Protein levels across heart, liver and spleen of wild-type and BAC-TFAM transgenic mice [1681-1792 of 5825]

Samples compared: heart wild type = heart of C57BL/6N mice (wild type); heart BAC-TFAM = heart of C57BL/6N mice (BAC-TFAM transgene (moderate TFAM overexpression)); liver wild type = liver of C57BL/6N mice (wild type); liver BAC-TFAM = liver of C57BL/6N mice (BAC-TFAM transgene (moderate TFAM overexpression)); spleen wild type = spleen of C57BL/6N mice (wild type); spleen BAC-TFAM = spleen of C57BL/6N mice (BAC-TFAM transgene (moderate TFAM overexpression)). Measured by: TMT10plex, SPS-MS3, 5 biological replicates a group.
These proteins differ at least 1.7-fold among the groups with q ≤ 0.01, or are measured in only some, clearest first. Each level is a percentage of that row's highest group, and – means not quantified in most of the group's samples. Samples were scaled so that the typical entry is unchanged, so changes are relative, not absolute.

Myo10 (Unconventional myosin-X): heart wild type = 90, heart BAC-TFAM = 100, liver wild type = 9, liver BAC-TFAM = 11, spleen wild type = 34, spleen BAC-TFAM = 32; Ktn1 (Kinectin 1): heart wild type = 100, heart BAC-TFAM = 93, liver wild type = 12, liver BAC-TFAM = 13, spleen wild type = 22, spleen BAC-TFAM = 21; Pdk2 ([Pyruvate dehydrogenase (acetyl-transferring)] kinase isozyme 2, mitochondrial): heart wild type = 94, heart BAC-TFAM = 100, liver wild type = 5, liver BAC-TFAM = 6, spleen wild type = –, spleen BAC-TFAM = –; Slc25a15 (Mitochondrial ornithine transporter 1): heart wild type = 4, heart BAC-TFAM = 4, liver wild type = 88, liver BAC-TFAM = 100, spleen wild type = –, spleen BAC-TFAM = –; Smarcd2 (SWI/SNF-related matrix-associated actin-dependent regulator of chromatin subfamily D member 2): heart wild type = 17, heart BAC-TFAM = 20, liver wild type = 13, liver BAC-TFAM = 14, spleen wild type = 100, spleen BAC-TFAM = 96; Dcaf6 (DDB1- and CUL4-associated factor 6): heart wild type = 100, heart BAC-TFAM = 99, liver wild type = –, liver BAC-TFAM = –, spleen wild type = 10, spleen BAC-TFAM = 10; Atad1 (Outer mitochondrial transmembrane helix translocase): heart wild type = 100, heart BAC-TFAM = 83, liver wild type = 34, liver BAC-TFAM = 31, spleen wild type = 11, spleen BAC-TFAM = 12; Clip1 (CAP-GLY domain containing linker protein 1): heart wild type = 95, heart BAC-TFAM = 100, liver wild type = 19, liver BAC-TFAM = 17, spleen wild type = 21, spleen BAC-TFAM = 21; Senp1 (Sentrin-specific protease 1): heart wild type = –, heart BAC-TFAM = –, liver wild type = 6, liver BAC-TFAM = 6, spleen wild type = 86, spleen BAC-TFAM = 100; Arid2 (AT-rich interactive domain-containing protein 2): heart wild type = –, heart BAC-TFAM = –, liver wild type = 9, liver BAC-TFAM = 9, spleen wild type = 99, spleen BAC-TFAM = 100; Prim1 (DNA primase small subunit): heart wild type = 91, heart BAC-TFAM = 100, liver wild type = 7, liver BAC-TFAM = 8, spleen wild type = 75, spleen BAC-TFAM = 71; Gsdmd (Gasdermin-D): heart wild type = 9, heart BAC-TFAM = 11, liver wild type = 100, liver BAC-TFAM = 96, spleen wild type = 78, spleen BAC-TFAM = 71; Unc119b (Protein unc-119 homolog B): heart wild type = 10, heart BAC-TFAM = 11, liver wild type = 48, liver BAC-TFAM = 41, spleen wild type = 96, spleen BAC-TFAM = 100; Grk2 (Beta-adrenergic receptor kinase 1): heart wild type = 17, heart BAC-TFAM = 19, liver wild type = 13, liver BAC-TFAM = 12, spleen wild type = 93, spleen BAC-TFAM = 100; Stat2 (Signal transducer and activator of transcription 2): heart wild type = 6, heart BAC-TFAM = 7, liver wild type = 76, liver BAC-TFAM = 100, spleen wild type = 70, spleen BAC-TFAM = 69; Rhog (Rho-related GTP-binding protein RhoG): heart wild type = 15, heart BAC-TFAM = 12, liver wild type = 11, liver BAC-TFAM = 13, spleen wild type = 98, spleen BAC-TFAM = 100; Mrpl35 (Large ribosomal subunit protein bL35m): heart wild type = 95, heart BAC-TFAM = 100, liver wild type = 20, liver BAC-TFAM = 17, spleen wild type = 4, spleen BAC-TFAM = 3; Gatd3 (Glutamine amidotransferase-like class 1 domain-containing protein 3, mitochondrial): heart wild type = 100, heart BAC-TFAM = 100, liver wild type = 33, liver BAC-TFAM = 31, spleen wild type = 8, spleen BAC-TFAM = 8; Snx9 (Sorting nexin-9): heart wild type = 6, heart BAC-TFAM = 7, liver wild type = 67, liver BAC-TFAM = 78, spleen wild type = 88, spleen BAC-TFAM = 100; Tmt1a (Methyltransferase like 7A1): heart wild type = 7, heart BAC-TFAM = 8, liver wild type = 100, liver BAC-TFAM = 79, spleen wild type = 8, spleen BAC-TFAM = 8; Gcat (2-amino-3-ketobutyrate coenzyme A ligase, mitochondrial): heart wild type = 34, heart BAC-TFAM = 33, liver wild type = 97, liver BAC-TFAM = 100, spleen wild type = 5, spleen BAC-TFAM = 10; Cc2d1b (Coiled-coil and C2 domain-containing protein 1B): heart wild type = 39, heart BAC-TFAM = 39, liver wild type = 12, liver BAC-TFAM = 10, spleen wild type = 100, spleen BAC-TFAM = 100; Dnmt1 (DNA (cytosine-5)-methyltransferase 1): heart wild type = 9, heart BAC-TFAM = 9, liver wild type = 10, liver BAC-TFAM = 11, spleen wild type = 94, spleen BAC-TFAM = 100; Wdr91 (WD repeat-containing protein 91): heart wild type = 11, heart BAC-TFAM = 12, liver wild type = 52, liver BAC-TFAM = 49, spleen wild type = 97, spleen BAC-TFAM = 100; Ppp1r21 (Protein phosphatase 1 regulatory subunit 21): heart wild type = 13, heart BAC-TFAM = 13, liver wild type = 72, liver BAC-TFAM = 76, spleen wild type = 100, spleen BAC-TFAM = 97; Btd (Biotinidase): heart wild type = 13, heart BAC-TFAM = 17, liver wild type = 94, liver BAC-TFAM = 100, spleen wild type = 8, spleen BAC-TFAM = 8; Prg4 (Proteoglycan 4): heart wild type = 6, heart BAC-TFAM = 4, liver wild type = 100, liver BAC-TFAM = 75, spleen wild type = –, spleen BAC-TFAM = –; Slmap (Sarcolemmal membrane-associated protein): heart wild type = 97, heart BAC-TFAM = 100, liver wild type = 15, liver BAC-TFAM = 13, spleen wild type = 18, spleen BAC-TFAM = 18.
Nup88 (Nuclear pore complex protein Nup88): heart wild type = 27, heart BAC-TFAM = 33, liver wild type = 14, liver BAC-TFAM = 15, spleen wild type = 100, spleen BAC-TFAM = 97; Taf6 (Transcription initiation factor TFIID subunit 6): heart wild type = 15, heart BAC-TFAM = 14, liver wild type = 49, liver BAC-TFAM = 47, spleen wild type = 98, spleen BAC-TFAM = 100; Hdac10 (Polyamine deacetylase HDAC10): heart wild type = –, heart BAC-TFAM = –, liver wild type = 89, liver BAC-TFAM = 100, spleen wild type = 4, spleen BAC-TFAM = 3; Mthfd1 (C-1-tetrahydrofolate synthase, cytoplasmic): heart wild type = 14, heart BAC-TFAM = 15, liver wild type = 80, liver BAC-TFAM = 100, spleen wild type = 13, spleen BAC-TFAM = 12; Pgk1 (Phosphoglycerate kinase 1): heart wild type = 100, heart BAC-TFAM = 91, liver wild type = 56, liver BAC-TFAM = 51, spleen wild type = 13, spleen BAC-TFAM = 12; Poldip2 (Polymerase delta-interacting protein 2): heart wild type = 67, heart BAC-TFAM = 80, liver wild type = 93, liver BAC-TFAM = 100, spleen wild type = 10, spleen BAC-TFAM = 11; Gm55359 (Predicted gene, 55359): heart wild type = 36, heart BAC-TFAM = 38, liver wild type = 96, liver BAC-TFAM = 100, spleen wild type = 12, spleen BAC-TFAM = 12; Phb1 (Prohibitin 1): heart wild type = 99, heart BAC-TFAM = 100, liver wild type = 45, liver BAC-TFAM = 47, spleen wild type = 13, spleen BAC-TFAM = 14; Dpysl4 (Dihydropyrimidinase-related protein 4): heart wild type = 86, heart BAC-TFAM = 100, liver wild type = –, liver BAC-TFAM = –, spleen wild type = 7, spleen BAC-TFAM = 8; Nt5c3a (Cytosolic 5'-nucleotidase 3A): heart wild type = 80, heart BAC-TFAM = 100, liver wild type = 9, liver BAC-TFAM = 11, spleen wild type = 41, spleen BAC-TFAM = 33; Pes1 (Pescadillo homolog): heart wild type = 11, heart BAC-TFAM = 11, liver wild type = 18, liver BAC-TFAM = 22, spleen wild type = 86, spleen BAC-TFAM = 100; Kiaa0513 (Uncharacterized protein KIAA0513): heart wild type = 18, heart BAC-TFAM = 18, liver wild type = 17, liver BAC-TFAM = 16, spleen wild type = 100, spleen BAC-TFAM = 96; Cpt1a (Carnitine O-palmitoyltransferase 1, liver isoform): heart wild type = 22, heart BAC-TFAM = 21, liver wild type = 96, liver BAC-TFAM = 100, spleen wild type = 8, spleen BAC-TFAM = 7; Stard10 (START domain-containing protein 10): heart wild type = 26, heart BAC-TFAM = 21, liver wild type = 100, liver BAC-TFAM = 90, spleen wild type = 11, spleen BAC-TFAM = 9; Mib1 (E3 ubiquitin-protein ligase MIB1): heart wild type = 12, heart BAC-TFAM = 15, liver wild type = 100, liver BAC-TFAM = 99, spleen wild type = 20, spleen BAC-TFAM = 23; Traf3ip2 (E3 ubiquitin ligase TRAF3IP2): heart wild type = –, heart BAC-TFAM = –, liver wild type = 5, liver BAC-TFAM = 5, spleen wild type = 89, spleen BAC-TFAM = 100; Ndufb2 (NADH dehydrogenase [ubiquinone] 1 beta subcomplex subunit 2, mitochondrial): heart wild type = 100, heart BAC-TFAM = 100, liver wild type = 52, liver BAC-TFAM = 54, spleen wild type = 8, spleen BAC-TFAM = 7; Zc3h11a (Zinc finger CCCH domain-containing protein 11A): heart wild type = 12, heart BAC-TFAM = 12, liver wild type = 51, liver BAC-TFAM = 45, spleen wild type = 100, spleen BAC-TFAM = 93; Twnk (Twinkle mtDNA helicase): heart wild type = 2, heart BAC-TFAM = 2, liver wild type = 24, liver BAC-TFAM = 25, spleen wild type = 100, spleen BAC-TFAM = 67; Zfp217 (Zinc finger protein 217): heart wild type = –, heart BAC-TFAM = –, liver wild type = 5, liver BAC-TFAM = 4, spleen wild type = 100, spleen BAC-TFAM = 92; Fkbp3 (Peptidyl-prolyl cis-trans isomerase FKBP3): heart wild type = 89, heart BAC-TFAM = 100, liver wild type = 37, liver BAC-TFAM = 33, spleen wild type = 14, spleen BAC-TFAM = 15; Mtmr1 (Phosphatidylinositol-3-phosphate phosphatase MTMR1): heart wild type = 4, heart BAC-TFAM = 2, liver wild type = 46, liver BAC-TFAM = 43, spleen wild type = 94, spleen BAC-TFAM = 100; Ctps2 (CTP synthase 2): heart wild type = –, heart BAC-TFAM = –, liver wild type = 7, liver BAC-TFAM = 7, spleen wild type = 93, spleen BAC-TFAM = 100; Scrn1 (Secernin-1): heart wild type = 95, heart BAC-TFAM = 100, liver wild type = –, liver BAC-TFAM = –, spleen wild type = 10, spleen BAC-TFAM = 9; Tomm20 (Mitochondrial import receptor subunit TOM20 homolog): heart wild type = 78, heart BAC-TFAM = 100, liver wild type = 8, liver BAC-TFAM = 8, spleen wild type = 13, spleen BAC-TFAM = 13; Fcgr4 (Low affinity immunoglobulin gamma Fc region receptor III-A): heart wild type = –, heart BAC-TFAM = –, liver wild type = 8, liver BAC-TFAM = 7, spleen wild type = 100, spleen BAC-TFAM = 99; Ndufs2 (NADH dehydrogenase [ubiquinone] iron-sulfur protein 2, mitochondrial): heart wild type = 100, heart BAC-TFAM = 89, liver wild type = 16, liver BAC-TFAM = 17, spleen wild type = 9, spleen BAC-TFAM = 9; F13b (Coagulation factor XIII B chain): heart wild type = 100, heart BAC-TFAM = 82, liver wild type = 44, liver BAC-TFAM = 58, spleen wild type = 12, spleen BAC-TFAM = 11.
Fbln2 (Fibulin-2): heart wild type = 100, heart BAC-TFAM = 75, liver wild type = –, liver BAC-TFAM = –, spleen wild type = 6, spleen BAC-TFAM = 6; Clasp1 (CLIP-associating protein 1): heart wild type = 95, heart BAC-TFAM = 100, liver wild type = 12, liver BAC-TFAM = 11, spleen wild type = 16, spleen BAC-TFAM = 15; Mrpl45 (Large ribosomal subunit protein mL45): heart wild type = 78, heart BAC-TFAM = 100, liver wild type = 18, liver BAC-TFAM = 16, spleen wild type = 13, spleen BAC-TFAM = 13; Fam50a (Protein FAM50A): heart wild type = 10, heart BAC-TFAM = 10, liver wild type = 51, liver BAC-TFAM = 47, spleen wild type = 100, spleen BAC-TFAM = 89; Csrp3 (Cysteine and glycine-rich protein 3): heart wild type = 100, heart BAC-TFAM = 81, liver wild type = 3, liver BAC-TFAM = 3, spleen wild type = –, spleen BAC-TFAM = –; Ltbp2 (Latent-transforming growth factor beta-binding protein 2): heart wild type = 8, heart BAC-TFAM = 7, liver wild type = –, liver BAC-TFAM = –, spleen wild type = 100, spleen BAC-TFAM = 88; Abracl (Costars family protein ABRACL): heart wild type = 72, heart BAC-TFAM = 100, liver wild type = 19, liver BAC-TFAM = 16, spleen wild type = 8, spleen BAC-TFAM = 8; Tubb3 (Tubulin beta-3 chain): heart wild type = 100, heart BAC-TFAM = 99, liver wild type = 9, liver BAC-TFAM = 5, spleen wild type = 19, spleen BAC-TFAM = 19; Tex2 (Testis-expressed protein 2): heart wild type = –, heart BAC-TFAM = –, liver wild type = 100, liver BAC-TFAM = 95, spleen wild type = 10, spleen BAC-TFAM = 10; Mmrn2 (Multimerin-2): heart wild type = 99, heart BAC-TFAM = 100, liver wild type = 29, liver BAC-TFAM = 30, spleen wild type = 12, spleen BAC-TFAM = 12; Taok3 (Serine/threonine-protein kinase TAO3): heart wild type = 10, heart BAC-TFAM = 11, liver wild type = 100, liver BAC-TFAM = 85, spleen wild type = 86, spleen BAC-TFAM = 86; Taf4 (TATA-box binding protein associated factor 4): heart wild type = 10, heart BAC-TFAM = 10, liver wild type = 26, liver BAC-TFAM = 26, spleen wild type = 100, spleen BAC-TFAM = 99; Pmpca (Mitochondrial-processing peptidase subunit alpha): heart wild type = 89, heart BAC-TFAM = 100, liver wild type = 62, liver BAC-TFAM = 63, spleen wild type = 14, spleen BAC-TFAM = 13; Cobll1 (Cordon-bleu protein-like 1): heart wild type = 94, heart BAC-TFAM = 100, liver wild type = 83, liver BAC-TFAM = 76, spleen wild type = 16, spleen BAC-TFAM = 20; Coq7 (NADPH-dependent 3-demethoxyubiquinone 3-hydroxylase, mitochondrial): heart wild type = 90, heart BAC-TFAM = 100, liver wild type = 21, liver BAC-TFAM = 19, spleen wild type = 11, spleen BAC-TFAM = 10; Tfeb (Transcription factor EB): heart wild type = 26, heart BAC-TFAM = 25, liver wild type = 9, liver BAC-TFAM = 9, spleen wild type = 98, spleen BAC-TFAM = 100; Timm44 (Mitochondrial import inner membrane translocase subunit TIM44): heart wild type = 100, heart BAC-TFAM = 96, liver wild type = 38, liver BAC-TFAM = 35, spleen wild type = 16, spleen BAC-TFAM = 15; Mettl2 (tRNA N(3)-cytidine methyltransferase METTL2): heart wild type = 13, heart BAC-TFAM = 13, liver wild type = 88, liver BAC-TFAM = 99, spleen wild type = 97, spleen BAC-TFAM = 100; Gpx7 (Glutathione peroxidase 7): heart wild type = 70, heart BAC-TFAM = 100, liver wild type = 24, liver BAC-TFAM = 22, spleen wild type = 5, spleen BAC-TFAM = 5; Rrad (GTP-binding protein RAD): heart wild type = 84, heart BAC-TFAM = 100, liver wild type = –, liver BAC-TFAM = –, spleen wild type = 9, spleen BAC-TFAM = 11; Mdp1 (Magnesium-dependent phosphatase 1): heart wild type = 100, heart BAC-TFAM = 77, liver wild type = 22, liver BAC-TFAM = 24, spleen wild type = 11, spleen BAC-TFAM = 12; Cfl2 (Cofilin-2): heart wild type = 100, heart BAC-TFAM = 86, liver wild type = 62, liver BAC-TFAM = 57, spleen wild type = 9, spleen BAC-TFAM = 10; Znhit6 (Box C/D snoRNA protein 1): heart wild type = –, heart BAC-TFAM = –, liver wild type = 10, liver BAC-TFAM = 8, spleen wild type = 97, spleen BAC-TFAM = 100; Khnyn (Protein KHNYN): heart wild type = 11, heart BAC-TFAM = 9, liver wild type = 90, liver BAC-TFAM = 100, spleen wild type = 79, spleen BAC-TFAM = 78; Hycc1 (Hyccin): heart wild type = 11, heart BAC-TFAM = 12, liver wild type = 13, liver BAC-TFAM = 15, spleen wild type = 100, spleen BAC-TFAM = 87; Acly (ATP-citrate synthase): heart wild type = 8, heart BAC-TFAM = 7, liver wild type = 73, liver BAC-TFAM = 100, spleen wild type = 22, spleen BAC-TFAM = 25; Gch1 (GTP cyclohydrolase 1): heart wild type = –, heart BAC-TFAM = –, liver wild type = 100, liver BAC-TFAM = 99, spleen wild type = 9, spleen BAC-TFAM = 5; Atp5me (ATP synthase F(0) complex subunit e, mitochondrial): heart wild type = 100, heart BAC-TFAM = 92, liver wild type = 25, liver BAC-TFAM = 23, spleen wild type = 11, spleen BAC-TFAM = 10.
Nsdhl (Sterol-4-alpha-carboxylate 3-dehydrogenase, decarboxylating): heart wild type = –, heart BAC-TFAM = –, liver wild type = 100, liver BAC-TFAM = 84, spleen wild type = 5, spleen BAC-TFAM = 4; Txnrd3 (Thioredoxin reductase 3): heart wild type = 100, heart BAC-TFAM = 99, liver wild type = 35, liver BAC-TFAM = 38, spleen wild type = 13, spleen BAC-TFAM = 13; Arid4a (AT-rich interactive domain-containing protein 4A): heart wild type = –, heart BAC-TFAM = –, liver wild type = 8, liver BAC-TFAM = 11, spleen wild type = 99, spleen BAC-TFAM = 100; Nfrkb (Nuclear factor related to kappa-B-binding protein): heart wild type = –, heart BAC-TFAM = –, liver wild type = 11, liver BAC-TFAM = 10, spleen wild type = 95, spleen BAC-TFAM = 100; Bin2 (Bridging integrator 2): heart wild type = 13, heart BAC-TFAM = 15, liver wild type = 7, liver BAC-TFAM = 6, spleen wild type = 100, spleen BAC-TFAM = 92; Aamdc (Mth938 domain-containing protein): heart wild type = 100, heart BAC-TFAM = 95, liver wild type = 14, liver BAC-TFAM = 14, spleen wild type = 18, spleen BAC-TFAM = 19; Rab8b (Ras-related protein Rab-8B): heart wild type = 8, heart BAC-TFAM = 10, liver wild type = 37, liver BAC-TFAM = 49, spleen wild type = 93, spleen BAC-TFAM = 100; Ppp2r2a (Serine/threonine-protein phosphatase 2A 55 kDa regulatory subunit B alpha isoform): heart wild type = 100, heart BAC-TFAM = 95, liver wild type = 12, liver BAC-TFAM = 13, spleen wild type = 54, spleen BAC-TFAM = 53; Nol8 (Nucleolar protein 8): heart wild type = –, heart BAC-TFAM = –, liver wild type = 8, liver BAC-TFAM = 7, spleen wild type = 98, spleen BAC-TFAM = 100; Cdc42bpg (Serine/threonine-protein kinase MRCK gamma): heart wild type = 20, heart BAC-TFAM = 25, liver wild type = 95, liver BAC-TFAM = 100, spleen wild type = 11, spleen BAC-TFAM = 11; Slc20a2 (Sodium-dependent phosphate transporter 2): heart wild type = 94, heart BAC-TFAM = 100, liver wild type = 85, liver BAC-TFAM = 93, spleen wild type = 7, spleen BAC-TFAM = 7; Pon3 (Serum paraoxonase/lactonase 3): heart wild type = 14, heart BAC-TFAM = 13, liver wild type = 100, liver BAC-TFAM = 99, spleen wild type = 42, spleen BAC-TFAM = 36; Cyb5a (Cytochrome b5): heart wild type = 26, heart BAC-TFAM = 21, liver wild type = 100, liver BAC-TFAM = 90, spleen wild type = 12, spleen BAC-TFAM = 12; Chmp4c (Charged multivesicular body protein 4c): heart wild type = 100, heart BAC-TFAM = 93, liver wild type = 4, liver BAC-TFAM = 6, spleen wild type = –, spleen BAC-TFAM = –; Gphn (Gephyrin): heart wild type = 24, heart BAC-TFAM = 23, liver wild type = 100, liver BAC-TFAM = 96, spleen wild type = 14, spleen BAC-TFAM = 13; Dock9 (Dedicator of cytokinesis protein 9): heart wild type = –, heart BAC-TFAM = –, liver wild type = 77, liver BAC-TFAM = 100, spleen wild type = 5, spleen BAC-TFAM = 5; Neb (Nebulin): heart wild type = 100, heart BAC-TFAM = 98, liver wild type = –, liver BAC-TFAM = –, spleen wild type = 5, spleen BAC-TFAM = 5; Phldb2 (Pleckstrin homology-like domain family B member 2): heart wild type = 19, heart BAC-TFAM = 17, liver wild type = 100, liver BAC-TFAM = 93, spleen wild type = 9, spleen BAC-TFAM = 12; Nipbl (Nipped-B-like protein): heart wild type = 13, heart BAC-TFAM = 16, liver wild type = 19, liver BAC-TFAM = 20, spleen wild type = 94, spleen BAC-TFAM = 100; Zc3h12a (Endoribonuclease ZC3H12A): heart wild type = –, heart BAC-TFAM = –, liver wild type = 6, liver BAC-TFAM = 6, spleen wild type = 84, spleen BAC-TFAM = 100; Rab5c (Ras-related protein Rab-5C): heart wild type = 11, heart BAC-TFAM = 11, liver wild type = 63, liver BAC-TFAM = 64, spleen wild type = 100, spleen BAC-TFAM = 79; Gpsm2 (G-protein-signaling modulator 2): heart wild type = –, heart BAC-TFAM = –, liver wild type = 100, liver BAC-TFAM = 95, spleen wild type = 4, spleen BAC-TFAM = 5; Nap1l1 (Nucleosome assembly protein 1-like 1): heart wild type = 54, heart BAC-TFAM = 57, liver wild type = 13, liver BAC-TFAM = 12, spleen wild type = 100, spleen BAC-TFAM = 88; Actg1 (Actin, cytoplasmic 2): heart wild type = 15, heart BAC-TFAM = 11, liver wild type = 7, liver BAC-TFAM = 8, spleen wild type = 80, spleen BAC-TFAM = 100; Map3k3 (Mitogen-activated protein kinase kinase kinase 3): heart wild type = 6, heart BAC-TFAM = 6, liver wild type = –, liver BAC-TFAM = –, spleen wild type = 92, spleen BAC-TFAM = 100; Acot13 (Acyl-coenzyme A thioesterase 13): heart wild type = 100, heart BAC-TFAM = 88, liver wild type = 23, liver BAC-TFAM = 23, spleen wild type = 6, spleen BAC-TFAM = 6; Ubn1 (Ubinuclein-1): heart wild type = 11, heart BAC-TFAM = 10, liver wild type = 28, liver BAC-TFAM = 26, spleen wild type = 95, spleen BAC-TFAM = 100; Helb (DNA helicase B): heart wild type = 12, heart BAC-TFAM = 9, liver wild type = 6, liver BAC-TFAM = 6, spleen wild type = 100, spleen BAC-TFAM = 90.